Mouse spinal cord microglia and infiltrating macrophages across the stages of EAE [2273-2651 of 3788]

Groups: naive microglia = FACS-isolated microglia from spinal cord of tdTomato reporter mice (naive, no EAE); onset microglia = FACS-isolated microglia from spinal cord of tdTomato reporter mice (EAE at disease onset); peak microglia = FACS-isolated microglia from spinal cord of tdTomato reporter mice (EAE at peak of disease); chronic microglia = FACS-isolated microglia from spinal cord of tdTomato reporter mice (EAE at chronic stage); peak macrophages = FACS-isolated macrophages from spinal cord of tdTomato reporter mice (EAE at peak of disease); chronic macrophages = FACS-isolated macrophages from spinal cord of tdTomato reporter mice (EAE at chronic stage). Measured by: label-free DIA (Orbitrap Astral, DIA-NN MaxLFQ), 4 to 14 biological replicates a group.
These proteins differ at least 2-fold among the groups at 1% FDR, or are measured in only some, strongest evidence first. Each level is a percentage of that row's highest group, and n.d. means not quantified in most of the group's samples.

gene name	naive microglia	onset microglia	peak microglia	chronic microglia	peak macrophages	chronic macrophages
Jrkl	44	100	43	42	20	55
Usp3	85	100	44	51	58	67
Arfgap3	43	35	53	54	100	67
Herc6	32	34	98	48	100	49
Abca1	34	32	64	74	100	42
Wdtc1	37	36	49	45	100	65
Abcg1	41	36	74	83	98	100
Ddx46	81	100	51	60	48	69
Pgcka1	100	72	44	52	26	n.d.
Sumf1	52	54	100	59	90	41
Mtrex	83	100	54	64	47	67
Ccdc25	35	41	100	60	86	50
Dctn3	37	30	60	69	100	40
Pex11b	59	66	100	94	48	56
Mfap1a/Mfap1b	78	100	48	55	38	54
Kcnab2	47	46	65	47	100	90
Dmxl2	37	36	52	57	100	54
Ndufv2	98	83	100	99	57	44
Mrps34	47	52	100	79	46	48
P3h1	40	33	98	58	100	66
Omg	64	71	100	82	25	n.d.
Nup93	82	100	53	67	48	60
Dtymk	38	45	98	72	100	53
D2hgdh	83	72	57	100	40	41
Abhd17b	41	50	44	47	69	100
Slirp	50	35	100	72	50	42
Alox5ap	94	100	50	49	66	93
Rbl2	93	100	47	68	54	62
Plekhf1	38	36	85	73	100	57
Nup85	97	100	66	81	47	65
Glrx	38	34	73	100	94	43
Gpm6a	100	88	87	90	35	37
Bckdk	100	98	68	92	36	83
Idh2	100	86	56	45	58	65
Raly	69	100	50	47	45	58
Psmg1	45	50	85	73	100	88
Sfswap	80	100	45	44	36	57
Hlcs	68	68	44	58	49	100
Tpm3	89	94	53	43	51	100
Chordc1	55	49	77	65	85	100
Lair1	100	99	62	46	33	63
Scrib	61	58	66	47	100	98
Rsbn1	82	100	44	55	43	48
Fars2	47	50	100	86	86	67
Chd4	83	100	58	55	49	57
Phf20l1	86	100	42	51	52	49
Sod2	36	36	81	84	100	35
Igkc	45	33	48	41	71	100
Itih4	64	83	21	n.d.	18	100
Dennd1a	74	48	52	51	91	100
Mfsd12	34	41	83	100	50	64
Sall1	88	100	40	44	n.d.	n.d.
Arpc5l	38	35	84	73	100	47
Impdh1	n.d.	31	36	42	100	65
Atp6v1h	50	49	73	77	97	100
Irf5	32	31	48	42	100	46
Ctse	n.d.	n.d.	30	100	23	n.d.
Mif	42	41	47	100	87	56
Ppfia2	46	39	77	50	90	100
Emg1	90	100	67	60	32	67
Wdr5	90	100	41	53	41	65
Apba1	57	53	48	45	98	100
Cdc23	83	100	60	66	47	54
Kpna1	70	100	51	46	47	54
Ndufb6	72	79	99	100	76	47
Wdr89	92	100	52	70	39	47
Rbm14	100	96	47	65	67	51
Sema4d	48	47	70	68	100	90
Bhlhe41	84	100	70	94	37	n.d.
Clta	100	77	81	95	65	47
Exosc8	98	100	44	58	43	58
Gtf3c5	78	100	45	56	41	56
Tubb6	96	100	70	61	36	58
Igf2	100	74	79	16	28	44
Ak3	65	62	84	100	80	41
Fam185a	59	48	69	100	30	n.d.
Dnttip2	83	100	37	45	40	58
Cit	n.d.	n.d.	100	22	31	28
Mettl15	54	52	100	91	40	55
Retreg2	38	34	86	82	100	50
Gltp	68	74	53	100	48	55
Plbd2	100	51	97	99	54	39
Ccrl2	n.d.	n.d.	42	26	74	100
Ube2l6	22	n.d.	59	35	100	29
Hsdl1	100	96	62	77	46	97
Capg	29	26	52	51	100	46
Ric1	41	40	63	60	100	63
Bcl7c	86	100	47	56	52	52
Sin3b	100	96	55	60	56	48
Nudt13	82	65	64	100	42	50
Chst2	n.d.	34	34	100	n.d.	n.d.
Rps6ka4	76	100	36	47	37	61
Psme4	47	44	81	52	100	76
Rbbp6	87	100	42	48	48	58
Noc2l	71	91	100	76	45	48
Nsd2	59	68	98	46	100	77
Rbm39	89	100	39	56	40	65
Agtpbp1	n.d.	40	47	40	100	64
Nkiras2	42	37	57	50	100	85
Cdc73	82	100	48	59	54	57
Ak6	41	41	100	43	55	51
Rps6kc1	100	93	79	100	48	61
Psmb10	40	52	85	63	48	100
Nedd1	71	65	46	41	83	100
Mindy1	29	40	50	47	100	60
Scaf8	88	100	47	54	51	56
Rae1	62	75	64	100	80	42
Mrpl3	44	46	100	91	79	54
Kpna6	80	100	52	59	48	47
Tmed1	41	58	94	72	100	58
Ndufs4	70	60	84	100	83	44
Sin3a	83	100	47	59	56	67
Nudt7	49	20	100	91	49	n.d.
Brd4	90	100	47	54	52	75
Arhgap10	n.d.	n.d.	43	33	100	69
Nuak2	n.d.	n.d.	49	40	100	70
Gk	49	50	95	90	100	72
L3hypdh	92	82	41	100	n.d.	n.d.
Glo1	100	84	59	89	68	45
Ndufb8	88	75	95	100	68	49
Diaph3	71	100	44	28	24	50
Syp	100	76	73	88	25	29
Galm	100	96	47	80	40	65
Klhdc4	45	49	100	58	100	86
Commd5	81	78	89	100	62	44
Znf706	94	100	54	85	48	37
Ncf4	49	48	53	47	100	78
Cdk19	72	100	42	51	48	52
Fundc2	78	65	97	100	55	45
Capn15	48	43	50	54	84	100
Slc39a14	n.d.	n.d.	100	34	99	n.d.
Tm9sf2	95	81	100	84	44	54
Taco1	46	43	96	100	84	60
Tpi1	32	35	52	63	100	35
Tnip1	39	39	41	41	100	70
Gpr68	n.d.	n.d.	n.d.	n.d.	26	100
Srsf7	84	100	50	60	40	59
Apobec2	100	84	49	24	n.d.	n.d.
Odf2	100	100	69	91	49	54
Phgdh	93	100	84	88	65	48
Capn5	45	43	41	43	94	100
Mat2b	78	81	62	95	100	42
Parvb	46	42	44	48	100	82
Rtp4	28	27	100	51	59	57
Rala	95	86	49	51	52	100
Rest	39	51	48	46	100	73
Gpatch8	77	100	41	52	45	52
Uap1l1	38	37	44	100	60	42
Naa10	36	33	62	51	100	38
Mrpl48	61	40	100	84	76	53
Lat2	67	100	42	39	26	62
Srsf10	84	100	44	44	44	57
Ilvbl	99	100	73	85	47	73
Crebbp	90	100	46	54	44	49
Crtc3	53	38	38	33	100	69
Arid2	91	100	57	44	52	60
Prpf40a	74	100	49	56	46	67
Acadsb	98	100	77	82	41	62
Tnfaip1	n.d.	n.d.	100	32	63	n.d.
Tjp3	n.d.	n.d.	34	n.d.	84	100
Abhd14b	92	84	66	100	61	34
Acot2	57	67	61	100	55	48
Dcun1d3	n.d.	39	38	37	100	60
Setd2	92	100	49	56	42	53
Nr2c1	61	100	39	50	31	n.d.
Sos2	42	35	60	51	100	93
Sarnp	88	100	57	71	67	44
Nrf1	85	100	32	48	60	45
Il2rg	n.d.	n.d.	73	30	100	64
Miga1	n.d.	n.d.	59	100	34	n.d.
Cops4	85	78	81	100	82	44
Slc7a6os	55	62	68	49	73	100
Serac1	66	53	65	100	45	63
Uqcrq	58	60	83	100	74	41
Mrpl47	35	36	100	76	77	37
Dhx15	83	100	50	58	47	75
Csnk1g3	46	38	67	54	100	67
Sqle	n.d.	n.d.	33	25	100	62
Coq6	49	55	90	100	58	67
Rsrc2	81	100	39	54	36	54
Rab39a	95	100	61	77	48	65
Smu1	93	100	53	57	43	67
Kat5	100	100	41	55	51	50
Clcn6	100	76	68	67	43	45
Srek1ip1	68	100	31	39	16	41
Abcc10	100	83	79	94	41	n.d.
Ndufb5	69	79	86	100	78	48
Gde1	50	62	72	100	57	46
Lpp	37	35	54	35	100	61
B4gat1	100	87	47	58	29	44
Ahctf1	100	99	44	56	49	61
Rangap1	88	100	63	71	47	64
Commd6	71	53	78	100	50	39
Ndufa11	73	52	100	84	54	42
Ecsit	48	49	100	75	69	62
Aimp1	37	37	70	60	100	67
Casp3	69	67	55	47	74	100
Mrps21	50	39	100	70	74	36
Sub1	79	91	46	50	51	100
Stip1	44	40	63	64	100	59
Smad5	96	100	46	51	48	67
Slc39a8	100	n.d.	27	23	19	n.d.
Ankrd52	n.d.	n.d.	89	45	100	89
Dipk2a	53	47	100	83	48	47
Ak2	39	44	88	100	98	63
Prpf19	82	100	47	51	41	72
Pde2a	98	66	37	45	82	100
Tasor	97	100	55	66	49	57
Clasp2	100	95	57	67	47	64
Exoc8	84	82	59	49	67	100
Kctd5	58	55	60	44	83	100
Srek1	99	100	64	73	46	58
Rxrb	79	100	47	68	47	50
Hira	74	100	48	60	47	53
Arhgap22	100	79	52	68	36	62
Cep131	49	48	95	67	100	99
Gstt3	n.d.	n.d.	33	40	100	58
Ccdc71	100	53	24	42	37	n.d.
Nfil3	n.d.	n.d.	36	n.d.	100	n.d.
Tle4	70	100	41	50	38	44
Tmed4	75	75	100	98	75	41
Nup37	86	100	55	80	49	58
Rinl	n.d.	n.d.	n.d.	n.d.	26	100
Srsf5	88	100	60	58	42	66
Nfu1	57	45	100	80	77	44
Adam15	100	94	80	54	49	44
Rnh1	33	32	52	54	100	41
Rps9	40	42	100	71	96	46
Parp8	42	43	50	43	100	86
G6pc3	100	88	46	68	28	71
Ash2l	84	100	53	54	47	54
Nup214	87	100	50	58	46	60
Med4	100	92	53	41	68	82
Irf2bp2	51	63	40	37	100	52
Inpp5j	53	46	n.d.	46	94	100
Rpp30	75	100	49	69	43	61
Mrpl28	45	48	100	90	78	51
Ppib	52	51	100	80	78	46
Rbbp5	71	100	51	56	42	62
Nrdc	51	48	92	56	100	78
Psmg4	23	27	49	44	100	43
Cct6a	55	56	58	48	57	100
Smox	89	100	55	56	41	41
Rps27a	90	100	44	56	40	81
Dynlt1	54	37	74	48	100	70
Phf1	100	89	32	72	38	n.d.
Tomm40l	73	92	91	100	41	58
Pi4k2a	55	50	71	76	100	98
Tango2	61	69	88	100	64	47
Mfsd3	55	100	77	95	40	52
Ikbke	n.d.	n.d.	31	31	100	55
Brd9	87	100	42	45	48	44
Peli2	76	100	70	98	30	n.d.
Glod4	78	68	77	100	66	46
Kcnj10	100	66	54	51	21	21
Ppa1	34	34	79	64	100	44
Mrps9	50	52	100	77	70	57
Pomp	n.d.	n.d.	62	29	100	n.d.
Rbm12	88	100	71	98	72	48
Hnrnpa0	90	100	49	59	44	49
Uba2	83	100	52	62	48	69
Tgfb1	73	60	87	71	100	47
Uqcrb	69	52	100	85	84	47
Tkt	45	49	40	46	100	88
Poll	73	100	49	72	39	41
Ggh	72	30	47	45	100	73
Serpina1e	n.d.	100	27	n.d.	29	n.d.
Ubl5	62	69	72	79	100	37
Rybp	100	100	39	54	80	83
Sec61b	48	44	76	75	100	40
Znf385a	75	100	54	78	44	46
Pold3	60	65	58	50	76	100
Atxn2l	52	43	79	54	100	51
Chd8	84	100	48	53	48	56
Exoc6b	97	100	49	54	46	53
Spout1	72	70	100	68	51	48
RtcA	84	100	43	62	45	62
Ptma	37	47	100	39	51	73
Alg2	96	100	65	83	44	63
Zc3h13	86	100	47	49	56	58
Dpf2	80	100	62	58	59	44
Serbp1	43	42	75	66	100	58
Irf3	36	38	58	51	100	57
Ccdc22	100	94	74	78	50	48
Plscr3	93	100	35	48	43	58
Lztr1	58	45	68	63	100	92
Ank2	100	86	90	92	44	49
Psmg2	41	54	82	78	100	89
Nsa2	58	66	100	76	59	42
Cox15	56	43	96	69	100	72
Zfx	84	100	33	45	34	44
Mrps15	39	52	100	84	79	51
Lrrc8d	45	49	81	62	100	85
Atp9a	100	72	83	60	20	n.d.
Ndst2	53	50	100	88	69	59
Prpf31	84	100	45	51	48	69
Q9D937	75	100	46	82	60	41
Tuba8	100	76	52	60	32	55
RTRAF	100	79	72	91	58	40
Zmat1	100	66	26	43	n.d.	n.d.
Cdca7l	n.d.	n.d.	52	31	59	100
Ano10	98	97	75	100	47	65
Psma6	58	64	62	51	40	100
Arid5b	39	47	70	76	100	59
Hmgcr	n.d.	n.d.	33	n.d.	100	79
P2rx4	42	43	51	100	52	62
Slc16a10	34	33	57	52	100	60
Dpysl3	80	64	73	100	54	45
Galnt7	48	48	71	100	54	50
Nedd8	74	100	51	64	41	87
Zdhhc5	51	n.d.	52	43	100	93
Ctsa	32	33	58	100	70	38
Asb6	43	56	78	48	100	85
Dnph1	n.d.	n.d.	54	37	100	45
Hnrnpdl	91	100	83	82	68	49
Psmb7	89	99	76	47	48	100
Fem1c	50	43	60	50	89	100
Akap5	100	42	34	41	30	32
Dnajc7	56	50	100	68	73	50
Tbrg4	52	49	100	83	91	77
Bcs1l	83	85	100	90	47	59
Hdgfl2	84	100	48	58	53	64
Arid1b	100	90	46	58	55	67
Mrpl13	41	40	100	90	99	44
Ppp1r12b	n.d.	n.d.	28	n.d.	100	n.d.
Rab37	n.d.	n.d.	26	n.d.	38	100
Nudt19	43	44	100	79	66	54
Pcyt1a	64	84	48	61	83	100
Eloc	52	52	90	90	100	42
Nfam1	71	73	37	42	82	100
Dimt1	91	100	61	72	50	61
Plekhm1	44	36	61	59	100	69
Lsm3	90	100	78	92	63	47
Usp11	100	41	54	91	40	51
Gtf2h2	96	100	79	82	48	58
Zng1	44	40	92	62	100	73
Rab14	100	93	73	84	49	81
Brpf3	100	60	44	45	23	38
Mrps5	49	43	100	77	80	52
Sf3b3	83	100	50	57	46	68
Phactr4	40	39	57	41	100	n.d.
Snx9	55	41	55	56	100	89
Nacc1	80	100	53	48	48	57
Thoc6	95	100	71	84	69	48
Man2b2	86	78	100	98	48	53
Gpr183	100	71	n.d.	29	42	68
Mrpl16	31	n.d.	81	97	100	74
Glb1	63	52	66	100	43	60
Rpl6	50	52	93	78	100	48
Aspscr1	36	38	54	58	100	50
Zc3hc1	83	100	45	55	51	55
Kdm2a	83	100	50	57	62	71
Vps25	37	34	56	72	100	36
Syvn1	41	42	93	89	100	66
Rab27a	42	48	100	53	76	82
Clec4e	n.d.	n.d.	24	n.d.	100	48
H2ac4/H2ac6/H2ac7/…	74	100	29	34	32	48
Myh4	72	73	n.d.	25	n.d.	100
Tbp	74	100	46	56	44	56
Det1	100	97	61	80	40	45
Nop16	78	100	72	88	59	48
Ndufaf2	60	53	100	68	96	44
Dhx40	67	69	40	52	100	86
Ncf2	66	66	59	50	100	93
Mlec	100	98	75	74	49	54
Cfdp1	82	100	48	48	34	53
Riok2	65	37	76	42	84	100
Gipc1	48	41	83	70	100	51
Actg2	31	17	87	59	100	27
Ercc5	100	94	46	54	42	48
Grm1	68	61	92	100	71	31
Kdm3b	95	100	50	42	65	84
Snrpd3	100	100	62	61	38	61
Hnrnpa3	90	100	67	76	63	47
Gabarapl2	51	33	84	53	100	62
Smg5	53	41	94	68	100	74
Rwdd1	51	50	94	60	100	93
Gpr37l1	87	99	97	100	45	37
Psmb3	68	74	71	51	43	100